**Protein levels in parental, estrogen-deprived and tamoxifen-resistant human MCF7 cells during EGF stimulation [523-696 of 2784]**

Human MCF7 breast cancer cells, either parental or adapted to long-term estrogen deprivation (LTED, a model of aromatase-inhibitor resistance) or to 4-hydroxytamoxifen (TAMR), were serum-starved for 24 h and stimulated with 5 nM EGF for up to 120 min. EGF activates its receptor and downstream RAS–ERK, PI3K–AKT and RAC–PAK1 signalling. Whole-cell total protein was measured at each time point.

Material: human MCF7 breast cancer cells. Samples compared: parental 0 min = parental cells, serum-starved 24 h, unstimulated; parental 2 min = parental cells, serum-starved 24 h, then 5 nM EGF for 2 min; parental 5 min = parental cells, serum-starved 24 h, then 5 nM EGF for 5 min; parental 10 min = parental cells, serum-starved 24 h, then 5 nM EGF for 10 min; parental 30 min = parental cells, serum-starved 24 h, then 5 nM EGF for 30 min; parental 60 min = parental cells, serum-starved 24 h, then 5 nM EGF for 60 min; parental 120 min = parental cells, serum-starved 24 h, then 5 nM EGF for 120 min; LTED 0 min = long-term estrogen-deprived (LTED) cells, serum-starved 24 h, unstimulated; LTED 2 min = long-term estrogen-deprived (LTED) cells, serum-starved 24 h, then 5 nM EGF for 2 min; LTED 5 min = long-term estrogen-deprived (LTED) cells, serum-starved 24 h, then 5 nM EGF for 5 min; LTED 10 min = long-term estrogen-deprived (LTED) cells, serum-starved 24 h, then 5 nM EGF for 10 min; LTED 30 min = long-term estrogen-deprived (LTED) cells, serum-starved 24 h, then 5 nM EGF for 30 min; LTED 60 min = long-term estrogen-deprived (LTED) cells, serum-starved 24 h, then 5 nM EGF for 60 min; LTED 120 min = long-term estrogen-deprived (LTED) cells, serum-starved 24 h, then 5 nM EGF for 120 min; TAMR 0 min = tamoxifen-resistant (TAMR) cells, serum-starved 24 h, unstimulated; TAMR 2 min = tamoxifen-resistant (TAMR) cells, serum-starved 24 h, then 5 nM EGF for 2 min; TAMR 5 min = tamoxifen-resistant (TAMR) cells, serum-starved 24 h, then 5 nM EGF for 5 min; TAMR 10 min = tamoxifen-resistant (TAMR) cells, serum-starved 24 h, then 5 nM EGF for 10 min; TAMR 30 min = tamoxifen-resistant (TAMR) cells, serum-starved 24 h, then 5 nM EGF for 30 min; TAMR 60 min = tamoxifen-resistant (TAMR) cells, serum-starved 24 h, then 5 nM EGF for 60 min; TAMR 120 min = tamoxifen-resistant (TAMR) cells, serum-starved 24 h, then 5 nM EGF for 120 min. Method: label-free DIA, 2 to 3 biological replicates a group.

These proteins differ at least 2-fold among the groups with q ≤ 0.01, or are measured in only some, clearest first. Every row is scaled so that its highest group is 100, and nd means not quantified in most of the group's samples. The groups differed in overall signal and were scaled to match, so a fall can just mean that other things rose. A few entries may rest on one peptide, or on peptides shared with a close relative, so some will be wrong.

Symbol	Accession	Protein name	parental 0 min	parental 2 min	parental 5 min	parental 10 min	parental 30 min	parental 60 min	parental 120 min	LTED 0 min	LTED 2 min	LTED 5 min	LTED 10 min	LTED 30 min	LTED 60 min	LTED 120 min	TAMR 0 min	TAMR 2 min	TAMR 5 min	TAMR 10 min	TAMR 30 min	TAMR 60 min	TAMR 120 min
CLDN1	O95832	Claudin-1	9	5	10	11	nd	9	11	nd	nd	nd	nd	nd	nd	nd	68	60	53	100	88	47	76
SELENBP1	Q13228	Methanethiol oxidase	32	30	30	30	31	30	32	80	81	86	90	83	86	84	79	85	100	77	86	82	95
GRPEL2	Q8TAA5	GrpE protein homolog 2, mitochondrial	30	31	35	33	31	33	35	27	23	21	29	27	25	25	84	100	88	89	78	92	83
EPHB4	P54760	Ephrin type-B receptor 4	78	79	80	80	80	80	82	77	91	100	96	95	92	89	35	41	43	38	38	38	39
TAP2	Q03519	Antigen peptide transporter 2	33	33	29	26	32	26	45	nd	nd	nd	nd	11	nd	nd	84	99	83	97	100	90	87
ACSF2	Q96CM8	Medium-chain acyl-CoA ligase ACSF2, mitochondrial	29	29	29	26	31	31	33	98	100	93	95	98	94	94	53	49	59	56	56	57	60
CYP2J2	P51589	Cytochrome P450 2J2	19	21	22	15	19	20	28	28	47	44	36	33	42	39	73	100	96	90	84	83	85
DDR1	Q08345	Epithelial discoidin domain-containing receptor 1	26	27	29	28	27	24	27	28	32	33	30	31	29	28	73	75	100	87	94	70	98
EMG1	Q92979	Ribosomal RNA small subunit methyltransferase NEP1	47	51	51	46	47	46	41	33	30	29	29	31	29	26	84	100	79	85	85	81	81
GSTCD	Q8NEC7	Glutathione S-transferase C-terminal domain-containing protein	43	46	50	47	44	45	46	94	94	95	97	95	95	100	37	40	42	43	40	38	40
GPX4	P36969	Phospholipid hydroperoxide glutathione peroxidase GPX4	92	96	100	94	96	99	89	21	21	20	19	18	16	21	42	39	35	41	38	42	39
SPC24	Q8NBT2	Kinetochore protein Spc24	92	88	89	89	83	90	85	94	100	91	85	91	87	93	36	36	39	36	34	32	35
ALDH6A1	Q02252	Methylmalonate-semialdehyde/malonate-semialdehyde dehydrogenase [acylating], mitochondrial	42	44	44	44	44	46	45	93	96	97	100	98	96	98	67	72	76	67	72	70	72
PIGBOS1	A0A0B4J2F0	Protein PIGBOS1	18	22	24	25	21	20	22	100	81	78	79	100	82	73	nd	16	18	nd	nd	nd	22
MAOA	P21397	Amine oxidase [flavin-containing] A	85	86	90	92	88	100	97	32	41	80	69	85	78	70	24	27	17	17	30	20	12
TRAP1	Q12931	Heat shock protein 75 kDa, mitochondrial	72	70	73	71	71	74	69	43	42	40	40	40	41	40	95	100	95	96	93	96	88
HEATR5A	Q86XA9	HEAT repeat-containing protein 5A	55	51	55	59	54	57	56	90	99	99	100	99	99	94	30	36	37	33	35	35	39
ACSL4	O60488	Long-chain-fatty-acid--CoA ligase 4	nd	nd	94	7	nd	nd	nd	55	49	41	45	45	49	100	20	17	24	21	17	21	17
SH3PXD2B	A1X283	SH3 and PX domain-containing protein 2B	98	89	96	99	95	99	96	100	94	98	97	86	87	92	43	37	34	35	41	36	33
UQCRC2	P22695	Cytochrome b-c1 complex subunit 2, mitochondrial	79	76	80	82	79	81	79	41	40	40	41	41	42	41	90	91	100	86	86	89	90
ALAD	P13716	Delta-aminolevulinic acid dehydratase	36	37	37	37	37	37	37	46	47	44	47	45	45	46	91	87	86	93	100	95	92
PCCB	P05166	Propionyl-CoA carboxylase beta chain, mitochondrial	69	70	71	72	74	73	73	46	45	45	44	46	42	43	84	91	100	90	89	95	92
HDGFL3	Q9Y3E1	Hepatoma-derived growth factor-related protein 3	53	42	52	51	54	48	48	98	100	82	90	86	89	91	37	39	39	32	35	38	35
MAGED2	Q9UNF1	Melanoma-associated antigen D2	61	60	59	57	56	61	59	95	99	89	91	100	93	95	29	31	41	31	33	36	34
FGFR4	P22455	Fibroblast growth factor receptor 4	96	90	93	99	100	98	99	nd	17	nd	12	20	10	nd	30	54	44	25	28	nd	34
ERAL1	O75616	GTPase Era, mitochondrial	92	96	97	100	97	90	94	36	36	36	37	32	34	40	80	93	80	83	77	76	77
PPP1R3D	O95685	Protein phosphatase 1 regulatory subunit 3D	37	39	36	37	38	39	40	98	87	98	98	100	93	93	37	36	37	39	40	38	42
GALE	Q14376	UDP-glucose 4-epimerase	95	95	99	100	98	99	100	50	49	47	45	50	44	43	39	37	38	40	41	43	40
KIF13B	Q9NQT8	Kinesin-like protein KIF13B	37	43	42	45	43	41	40	95	99	95	99	92	95	100	50	46	55	53	55	54	54
CRABP2	P29373	Cellular retinoic acid-binding protein 2	61	65	59	63	66	56	63	100	99	97	100	89	92	99	29	23	23	27	28	28	27
CUL4B	Q13620	Cullin-4B	43	41	44	43	42	43	45	95	99	95	97	100	97	91	69	72	73	73	74	75	76
FEZ2	Q9UHY8	Fasciculation and elongation protein zeta-2	69	64	60	66	58	61	65	83	100	94	94	94	90	90	22	33	31	24	25	21	31
CLK4	Q9HAZ1	Dual specificity protein kinase CLK4	45	44	48	44	41	45	47	15	29	25	25	25	27	28	100	91	82	97	95	100	93
TGOLN2	O43493	Trans-Golgi network integral membrane protein 2	100	86	90	85	87	88	90	30	34	29	26	32	24	26	62	58	81	57	52	61	57
POLR1B	Q9H9Y6	DNA-directed RNA polymerase I subunit RPA2	61	61	62	59	60	58	63	97	99	96	99	98	100	93	36	40	42	41	38	40	37
ERGIC1	Q969X5	Endoplasmic reticulum-Golgi intermediate compartment protein 1	36	35	38	36	37	35	39	55	56	55	53	54	54	55	91	97	95	95	92	92	100
HSDL2	Q6YN16	Hydroxysteroid dehydrogenase-like protein 2	79	78	82	79	80	84	81	41	40	41	41	42	40	41	93	100	96	92	92	96	98
LDHD	Q86WU2	Probable D-lactate dehydrogenase, mitochondrial	86	90	95	95	100	87	94	30	27	29	28	33	29	28	73	80	89	70	75	77	80
DUSP23	Q9BVJ7	Dual specificity protein phosphatase 23	87	93	97	92	100	95	94	41	38	41	40	40	41	37	47	46	45	49	47	49	52
MTSS2	Q765P7	Protein MTSS 2	62	72	59	65	68	64	69	42	36	36	36	38	32	37	100	87	79	97	96	97	97
RIN1	Q13671	Ras and Rab interactor 1	86	96	100	96	95	95	98	37	11	20	24	18	11	20	nd	nd	nd	nd	nd	77	53
STAT1	P42224	Signal transducer and activator of transcription 1-alpha/beta	96	91	96	90	94	96	100	52	51	49	50	50	52	51	42	40	37	40	43	40	40
MTCH1	Q9NZJ7	Mitochondrial carrier homolog 1	38	34	38	36	35	35	34	52	58	56	53	62	54	47	89	100	100	96	95	91	89
TRPC4AP	Q8TEL6	Short transient receptor potential channel 4-associated protein	96	93	90	87	97	79	92	83	100	76	61	58	60	62	14	11	36	14	20	nd	21
NBEA	Q8NFP9	Neurobeachin	32	39	35	38	34	34	38	69	86	95	94	100	87	86	24	23	25	25	23	23	24
GPRASP2	Q96D09	G-protein coupled receptor-associated sorting protein 2	84	100	98	100	98	74	96	80	86	97	99	86	85	97	25	31	39	27	27	25	29
RIPK2	O43353	Receptor-interacting serine/threonine-protein kinase 2	40	40	43	44	40	41	42	97	96	94	90	89	100	91	72	72	70	79	73	71	74
CIP2A	Q8TCG1	Protein CIP2A	68	68	69	68	65	67	64	90	97	100	92	93	93	90	39	36	33	37	36	39	36
VANGL1	Q8TAA9	Vang-like protein 1	92	90	100	91	92	96	97	33	39	37	39	39	39	32	33	32	37	32	35	28	35
RAP2C	Q9Y3L5	Ras-related protein Rap-2c	35	35	34	36	34	35	33	97	93	92	100	99	97	95	31	40	35	34	37	35	33
ASAP1	Q9ULH1	Arf-GAP with SH3 domain, ANK repeat and PH domain-containing protein 1	38	34	33	33	34	35	35	92	92	98	81	100	87	83	69	70	68	67	67	67	68
CALB2	P22676	Calretinin	92	95	97	98	98	100	91	nd	nd	nd	nd	nd	nd	nd	nd	nd	nd	nd	nd	9	nd
FDXR	P22570	NADPH:adrenodoxin oxidoreductase, mitochondrial	90	92	93	93	90	93	100	47	47	46	46	45	47	49	32	35	33	33	32	31	34
GOLGA2	Q08379	Golgin subfamily A member 2	46	47	46	43	46	46	44	57	58	57	56	57	56	59	95	100	96	99	94	97	99
PROSER2	Q86WR7	Proline and serine-rich protein 2	21	25	24	24	22	17	21	51	69	74	76	66	68	79	93	89	90	95	90	72	100
MCF2L	O15068	Guanine nucleotide exchange factor DBS	11	11	16	nd	12	nd	nd	64	60	73	57	100	100	87	53	58	87	63	69	60	66
ZC3HAV1L	Q96H79	Zinc finger CCCH-type antiviral protein 1-like	48	47	45	47	43	47	48	96	98	98	94	100	93	99	42	34	41	43	42	46	45
BLOC1S4	Q9NUP1	Biogenesis of lysosome-related organelles complex 1 subunit 4	59	54	54	50	54	52	52	83	93	100	96	98	100	97	31	31	31	33	38	30	36
SPRYD7	Q5W111	SPRY domain-containing protein 7	79	86	82	79	81	82	79	37	35	39	36	38	37	38	100	93	90	98	90	85	97
SNX33	Q8WV41	Sorting nexin-33	57	57	58	59	61	54	57	76	75	97	95	100	89	97	28	29	44	29	31	30	31
STBD1	O95210	Starch-binding domain-containing protein 1	30	31	24	31	29	35	29	81	90	91	86	100	90	93	51	60	57	53	56	58	55
CETN3	O15182	Centrin-3	78	77	72	68	74	81	73	82	100	95	78	86	79	84	28	22	30	32	25	26	21
TM9SF2	Q99805	Transmembrane 9 superfamily member 2	64	65	66	66	68	62	70	38	40	40	38	41	39	33	71	92	100	96	93	94	93
TCIRG1	Q13488	V-type proton ATPase 116 kDa subunit a 3	97	99	100	94	95	90	100	37	36	34	32	34	30	30	47	49	54	50	51	51	44
ESPN	B1AK53	Espin	87	92	92	100	89	91	93	nd	nd	nd	nd	nd	nd	nd	44	40	38	43	46	42	44
HDHD3	Q9BSH5	Haloacid dehalogenase-like hydrolase domain-containing protein 3	48	49	49	50	50	51	50	42	36	42	42	41	40	41	87	96	100	90	93	88	92
PARP4	Q9UKK3	Protein mono-ADP-ribosyltransferase PARP4	69	62	60	57	63	71	69	83	97	83	90	100	95	97	nd	20	39	21	16	35	19
UQCRC1	P31930	Cytochrome b-c1 complex subunit 1, mitochondrial	76	73	75	76	76	74	74	44	40	41	42	43	41	41	90	92	100	87	88	97	92
FAM111B	Q6SJ93	Serine protease FAM111B	62	59	62	64	64	71	74	98	90	92	97	100	99	97	44	40	37	35	34	33	37
UTP25	Q68CQ4	U3 small nucleolar RNA-associated protein 25 homolog	96	91	97	99	97	100	99	45	45	44	42	44	47	43	66	68	70	64	70	70	66
CYB5R1	Q9UHQ9	NADH-cytochrome b5 reductase 1	46	46	47	48	47	47	46	39	39	41	41	39	41	39	93	100	98	93	97	93	96
PSTPIP2	Q9H939	Proline-serine-threonine phosphatase-interacting protein 2	93	100	88	80	81	88	85	26	30	24	30	31	23	30	95	79	87	93	90	84	96
CCZ1B/CCZ1	P86790	Vacuolar fusion protein CCZ1 homolog B	70	70	73	74	69	76	74	96	96	99	93	95	100	91	39	39	39	40	40	41	41
ZNF267	Q14586	Zinc finger protein 267	94	65	57	57	61	77	53	nd	nd	nd	2	nd	nd	nd	nd	100	nd	nd	42	nd	62
TPM1	P09493	Tropomyosin alpha-1 chain	28	28	28	26	24	27	29	91	99	99	81	100	89	86	42	41	40	42	42	43	43
ZNF275	Q9NSD4	Zinc finger protein 275	10	20	16	22	13	11	20	62	77	89	92	81	69	100	27	27	49	33	22	28	28
PTPMT1	Q8WUK0	Phosphatidylglycerophosphatase and protein-tyrosine phosphatase 1	42	41	41	41	44	43	41	38	44	40	42	43	39	36	89	100	97	88	90	89	87
TRPM7	Q96QT4	Transient receptor potential cation channel subfamily M member 7	19	nd	nd	18	nd	19	nd	100	88	93	78	84	94	87	nd	nd	nd	nd	nd	nd	nd
ARMCX2	Q7L311	Armadillo repeat-containing X-linked protein 2	94	89	95	87	92	77	100	nd	nd	nd	nd	nd	nd	nd	4	15	50	13	44	34	36
DNAAF2	Q9NVR5	Protein kintoun	53	57	57	57	58	56	58	92	84	94	85	93	94	100	35	37	37	34	39	31	37
ATF7IP	Q6VMQ6	Activating transcription factor 7-interacting protein 1	93	93	94	92	91	100	96	44	42	42	45	42	40	40	89	91	81	88	87	91	86
ARMC6	Q6NXE6	Armadillo repeat-containing protein 6	91	91	89	87	89	100	94	35	34	37	33	37	34	35	87	81	79	89	88	88	92
SYTL2	Q9HCH5	Synaptotagmin-like protein 2	38	37	36	36	36	35	36	100	100	92	94	96	95	94	53	53	52	54	57	55	58
ACAA2	P42765	3-ketoacyl-CoA thiolase, mitochondrial	56	56	56	57	56	57	54	39	37	36	37	37	37	38	95	96	100	94	94	98	95
TMX3	Q96JJ7	Protein disulfide-isomerase TMX3	78	74	85	85	83	84	86	39	38	38	37	38	38	37	88	100	94	95	95	95	90
AIFM1	O95831	Apoptosis-inducing factor 1, mitochondrial	43	43	42	43	43	44	43	63	61	60	62	57	59	59	93	100	98	93	94	96	94
BCL11B	Q9C0K0	B-cell lymphoma/leukemia 11B	72	78	73	74	79	67	75	15	35	38	39	42	41	42	99	97	95	100	98	90	96
SLC5A6	Q9Y289	Sodium-dependent multivitamin transporter	99	96	99	91	90	97	100	40	41	42	37	43	40	35	69	75	73	68	67	69	66
HCAR1	Q9BXC0	Hydroxycarboxylic acid receptor 1	nd	5	2	nd	nd	nd	nd	nd	nd	nd	nd	nd	nd	nd	74	46	62	46	55	100	93
RIOX2	Q8IUF8	Ribosomal oxygenase 2	66	69	65	65	65	64	62	43	38	39	40	35	38	37	95	93	85	100	98	97	92
RPS6KA5	O75582	Ribosomal protein S6 kinase alpha-5	34	35	33	38	35	38	31	100	90	98	98	95	96	97	73	72	57	75	74	78	70
YARS2	Q9Y2Z4	Tyrosine--tRNA ligase, mitochondrial	98	96	93	95	92	100	97	43	42	43	44	41	43	43	65	73	71	68	73	68	66
ZMYM2	Q9UBW7	Zinc finger MYM-type protein 2	78	79	76	80	76	77	80	48	49	44	49	49	48	47	99	95	99	95	97	100	100
AKAP1	Q92667	A-kinase anchor protein 1, mitochondrial	49	50	52	54	50	49	51	38	36	36	35	37	35	33	90	92	100	81	82	85	85
DIP2B	Q9P265	Disco-interacting protein 2 homolog B	45	46	47	48	48	48	48	95	97	100	98	98	98	96	50	47	46	52	51	50	51
DIP2C	Q9Y2E4	Disco-interacting protein 2 homolog C	35	40	40	36	39	38	41	90	76	95	98	100	90	97	36	31	24	41	30	30	35
MTMR1	Q13613	Phosphatidylinositol-3-phosphate phosphatase MTMR1	39	40	38	39	41	38	41	98	99	100	97	95	98	94	70	67	72	73	73	70	72
NIBAN2	Q96TA1	Protein Niban 2	42	43	41	42	41	43	41	68	73	68	68	72	66	67	94	88	97	99	99	100	99
WWOX	Q9NZC7	WW domain-containing oxidoreductase	72	81	79	75	81	82	77	42	39	42	40	38	41	39	94	98	100	93	96	91	95
SHPK	Q9UHJ6	Sedoheptulokinase	92	93	93	95	93	95	93	41	41	42	43	44	42	41	94	93	85	99	100	94	96
ACYP1	P07311	Acylphosphatase-1	25	31	26	22	26	31	27	90	99	95	86	100	97	86	61	51	57	62	61	54	66
PLSCR1	O15162	Phospholipid scramblase 1	83	94	86	94	88	100	98	78	77	57	67	87	80	74	23	29	31	31	30	35	32
RP2	O75695	Protein XRP2	53	50	49	49	53	49	48	100	90	85	91	90	91	87	34	39	40	38	39	40	37
AHCYL1	O43865	S-adenosylhomocysteine hydrolase-like protein 1	87	87	87	92	100	88	87	48	51	47	50	48	47	48	38	42	42	44	43	43	43
FOXO3	O43524	Forkhead box protein O3	56	58	59	52	53	54	48	98	96	92	100	90	87	100	27	18	32	29	30	28	29
AKAP9	Q99996	A-kinase anchor protein 9	43	46	45	45	46	48	46	100	96	97	94	96	98	97	53	51	55	48	49	50	51
SDHB	P21912	Succinate dehydrogenase [ubiquinone] iron-sulfur subunit, mitochondrial	79	92	90	91	89	90	77	30	30	28	30	27	28	29	100	90	100	86	92	91	85
SIPA1L3	O60292	Signal-induced proliferation-associated 1-like protein 3	41	43	43	47	44	43	47	93	93	97	100	97	91	96	41	35	39	39	40	44	38
ERLIN1	O75477	Erlin-1	97	97	97	97	100	94	100	43	44	40	42	42	42	42	69	76	74	68	74	71	69
IFI30	P13284	Gamma-interferon-inducible lysosomal thiol reductase	82	100	95	92	96	90	79	27	28	29	30	27	27	29	31	39	37	39	37	34	38
PABIR2	Q7Z309	PABIR family member 2	14	19	15	11	12	11	11	100	40	41	37	39	34	38	45	40	50	43	41	40	41
ADAR	P55265	Double-stranded RNA-specific adenosine deaminase	100	97	97	97	96	95	97	49	45	45	48	46	48	48	76	77	73	69	71	73	71
FAIM	Q9NVQ4	Fas apoptotic inhibitory molecule 1	78	78	77	84	79	78	82	100	89	88	89	98	91	93	35	36	38	39	39	41	38
GGPS1	O95749	Geranylgeranyl pyrophosphate synthase	56	60	61	61	67	61	60	90	87	86	80	100	86	88	37	34	37	33	34	36	36
ANXA1	P04083	Annexin A1	38	41	37	31	34	35	34	nd	nd	nd	nd	nd	100	nd	6	6	nd	6	7	nd	10
MINK1	Q8N4C8	Misshapen-like kinase 1	85	92	84	100	88	90	88	61	30	29	29	26	30	30	68	64	61	58	62	60	63
TEDC1	Q86SX3	Tubulin epsilon and delta complex protein 1	56	50	57	50	51	51	53	99	80	93	100	100	82	91	nd	13	16	nd	nd	nd	nd
ZNRF1	Q8ND25	E3 ubiquitin-protein ligase ZNRF1	92	100	88	98	93	82	96	44	56	46	55	30	35	36	nd	nd	17	16	nd	nd	19
FLNB	O75369	Filamin-B	99	92	95	97	100	99	99	59	61	61	63	63	64	65	37	38	36	38	38	41	39
NOTCH2	Q04721	Neurogenic locus notch homolog protein 2	36	40	39	36	37	36	40	93	92	98	98	100	96	98	62	66	75	67	62	60	69
PIGO	Q8TEQ8	GPI ethanolamine phosphate transferase 3, catalytic subunit	91	100	97	97	100	97	99	44	39	41	42	45	37	44	69	72	72	67	67	67	64
SVIL	O95425	Supervillin	38	44	40	41	40	40	41	97	85	95	95	93	95	100	96	94	88	94	92	97	94
HSPA12A	O43301	Heat shock 70 kDa protein 12A	100	83	89	82	91	99	95	27	28	14	24	26	28	33	20	22	nd	nd	nd	nd	nd
SIX5	Q8N196	Homeobox protein SIX5	84	98	84	85	98	100	81	42	23	27	30	48	54	38	20	28	nd	13	nd	nd	nd
TEAD4	Q15561	Transcriptional enhancer factor TEF-3	70	74	76	56	65	70	80	17	10	10	25	22	nd	nd	73	100	96	91	97	87	93
GALNT2	Q10471	Polypeptide N-acetylgalactosaminyltransferase 2	44	45	44	46	44	45	43	45	43	47	48	47	47	47	92	99	96	97	100	95	96
VPS36	Q86VN1	Vacuolar protein-sorting-associated protein 36	94	97	96	94	100	98	97	53	53	54	55	54	53	52	49	45	43	52	51	47	49
DPY19L3	Q6ZPD9	Protein C-mannosyl-transferase DPY19L3	23	21	30	21	29	28	32	100	97	100	76	87	100	84	32	41	41	31	33	33	36
RNF181	Q9P0P0	E3 ubiquitin-protein ligase RNF181	100	93	98	95	92	89	89	69	65	66	74	77	76	71	35	20	41	nd	19	26	18
TSPAN4	O14817	Tetraspanin-4	100	84	87	66	72	85	75	9	21	17	16	30	23	21	nd	20	23	nd	26	22	20
SRR	Q9GZT4	Serine racemase	44	48	46	44	45	45	44	99	100	99	100	100	99	98	48	49	51	55	56	49	56
WDR55	Q9H6Y2	WD repeat-containing protein 55	79	83	82	80	80	78	80	48	49	48	48	45	46	47	94	93	93	94	99	91	100
CNN2	Q99439	Calponin-2	38	40	40	37	38	41	36	99	98	94	96	90	97	100	61	66	58	67	63	66	60
NIPSNAP3A	Q9UFN0	Protein NipSnap homolog 3A	37	35	39	36	34	40	37	40	44	43	44	43	43	42	90	93	92	92	100	96	94
PEX1	O43933	Peroxisomal ATPase PEX1	43	46	49	51	51	52	51	83	84	100	94	91	91	98	33	32	39	33	34	30	34
TRAPPC6A	O75865	Trafficking protein particle complex subunit 6A	90	86	94	92	94	99	100	57	54	54	54	57	54	55	39	42	44	41	47	43	46
PNPLA2	Q96AD5	Patatin-like phospholipase domain-containing protein 2	49	50	51	49	46	46	48	87	100	93	94	89	87	97	23	26	35	28	20	32	28
FHOD1	Q9Y613	FH1/FH2 domain-containing protein 1	96	95	98	99	99	92	100	77	78	85	82	80	82	85	42	44	39	41	39	37	39
ACBD6	Q9BR61	Acyl-CoA-binding domain-containing protein 6	87	85	83	84	87	89	82	99	83	91	93	84	90	100	36	33	34	34	38	34	42
CASP8	Q14790	Caspase-8	93	94	96	92	99	100	100	38	39	40	41	41	41	39	47	47	43	44	47	45	45
PTGES2	Q9H7Z7	Prostaglandin E synthase 2	47	46	48	49	47	46	45	40	44	40	39	40	41	39	83	90	100	87	90	84	84
MRFAP1	Q9Y605	MORF4 family-associated protein 1	33	38	37	40	40	39	43	99	76	81	89	78	90	100	36	30	35	33	36	35	36
ECHDC1	Q9NTX5	Ethylmalonyl-CoA decarboxylase	57	57	57	53	57	58	57	89	92	98	99	95	98	100	37	42	37	40	40	41	40
FRMD8	Q9BZ67	FERM domain-containing protein 8	94	98	92	91	91	100	94	37	36	36	31	34	36	36	35	34	36	36	38	39	41
SLC44A1	Q8WWI5	Choline transporter-like protein 1	31	31	33	33	36	31	33	47	47	47	50	52	45	43	80	89	100	86	88	80	86
PNPLA6	Q8IY17	Patatin-like phospholipase domain-containing protein 6	77	76	76	74	75	75	81	39	40	42	35	39	40	36	81	90	100	83	93	85	86
APRT	P07741	Adenine phosphoribosyltransferase	96	96	92	99	100	100	100	40	35	36	38	34	36	35	85	77	71	78	82	82	86
PPTC7	Q8NI37	Protein phosphatase PTC7 homolog	83	70	92	91	85	88	79	32	12	nd	nd	nd	nd	28	80	94	100	90	87	96	88
EEF2K	O00418	Eukaryotic elongation factor 2 kinase	82	84	89	84	89	88	88	100	96	99	98	95	96	96	43	41	48	45	44	41	44
GALNT10	Q86SR1	Polypeptide N-acetylgalactosaminyltransferase 10	28	34	28	24	21	24	24	65	73	66	61	71	72	65	77	81	98	86	82	100	81
TRIM59	Q8IWR1	Tripartite motif-containing protein 59	90	100	84	81	79	91	87	31	25	25	23	nd	27	16	51	41	49	41	42	45	40
BOK	Q9UMX3	Bcl-2-related ovarian killer protein	23	nd	18	nd	nd	17	22	68	100	92	84	83	88	55	nd	7	nd	nd	nd	nd	nd
NR2F2	P24468	COUP transcription factor 2	30	43	34	38	37	37	34	84	89	98	94	100	90	80	26	23	32	27	25	18	25
NDC80	O14777	Kinetochore protein NDC80 homolog	75	74	73	80	73	70	68	100	94	99	94	91	91	94	37	34	39	35	34	32	37
SQLE	Q14534	Squalene monooxygenase	47	45	50	50	50	49	53	98	97	100	99	92	94	96	29	34	46	34	38	32	34
DEPTOR	Q8TB45	DEP domain-containing mTOR-interacting protein	72	89	86	92	95	77	100	57	45	59	55	54	52	62	26	26	33	24	26	15	22
KCNAB2	Q13303	Voltage-gated potassium channel subunit beta-2	33	33	31	29	29	31	29	89	100	93	89	100	98	86	43	40	45	44	51	43	45
PDLIM5	Q96HC4	PDZ and LIM domain protein 5	91	99	90	94	98	99	100	72	76	73	77	72	77	78	34	35	32	36	33	35	33
SLC39A8	Q9C0K1	Metal cation symporter ZIP8	nd	nd	nd	nd	nd	nd	nd	65	65	77	100	93	90	84	nd	4	nd	nd	nd	nd	nd
SNX17	Q15036	Sorting nexin-17	85	78	86	77	78	87	100	48	52	47	46	55	49	42	26	24	25	27	28	23	24
MBOAT2	Q6ZWT7	Membrane-bound glycerophospholipid O-acyltransferase 2	16	10	nd	12	nd	nd	14	93	75	61	84	100	82	82	77	72	84	82	78	61	74
EML3	Q32P44	Echinoderm microtubule-associated protein-like 3	76	78	77	75	77	78	75	94	92	95	99	96	96	100	46	48	46	47	47	48	50
OSBPL1A	Q9BXW6	Oxysterol-binding protein-related protein 1	90	95	91	100	94	92	97	56	62	60	66	58	64	62	32	33	29	31	37	30	32
SLC25A5	P05141	ADP/ATP translocase 2	42	40	41	40	43	41	41	55	53	55	60	53	55	56	93	100	89	92	92	96	92
VPS25	Q9BRG1	Vacuolar protein-sorting-associated protein 25	94	91	91	98	97	95	100	58	60	60	58	58	56	57	39	38	41	43	46	45	42
CGREF1	Q99674	Cell growth regulator with EF hand domain protein 1	92	88	100	93	98	91	98	30	29	32	31	29	30	30	56	57	61	50	52	40	51
RMDN1	Q96DB5	Regulator of microtubule dynamics protein 1	41	42	42	41	44	43	46	100	99	98	95	92	95	94	60	68	73	62	65	65	66
ATP2B4	P23634	Plasma membrane calcium-transporting ATPase 4	94	92	100	93	91	91	85	35	35	34	36	31	33	32	59	68	73	62	62	52	66
PFAS	O15067	Phosphoribosylformylglycinamidine synthase	87	91	89	91	91	91	92	48	48	48	49	47	49	48	99	92	89	100	99	100	94
SUGP2	Q8IX01	SURP and G-patch domain-containing protein 2	87	96	89	100	92	91	92	42	45	46	40	45	41	42	88	91	97	92	86	84	90
PPFIBP2	Q8ND30	Liprin-beta-2	37	36	30	32	33	34	33	87	100	86	97	93	91	92	76	71	79	73	70	77	79
PITPNB	P48739	Phosphatidylinositol transfer protein beta isoform	49	47	49	47	48	49	47	100	95	96	98	98	96	96	55	53	49	56	57	56	56
GCA	P28676	Grancalcin	89	97	97	96	95	100	92	44	45	43	46	45	44	46	48	47	47	48	49	51	47
SYTL1	Q8IYJ3	Synaptotagmin-like protein 1	72	70	72	73	68	71	73	100	94	88	96	92	90	97	34	30	32	31	33	36	34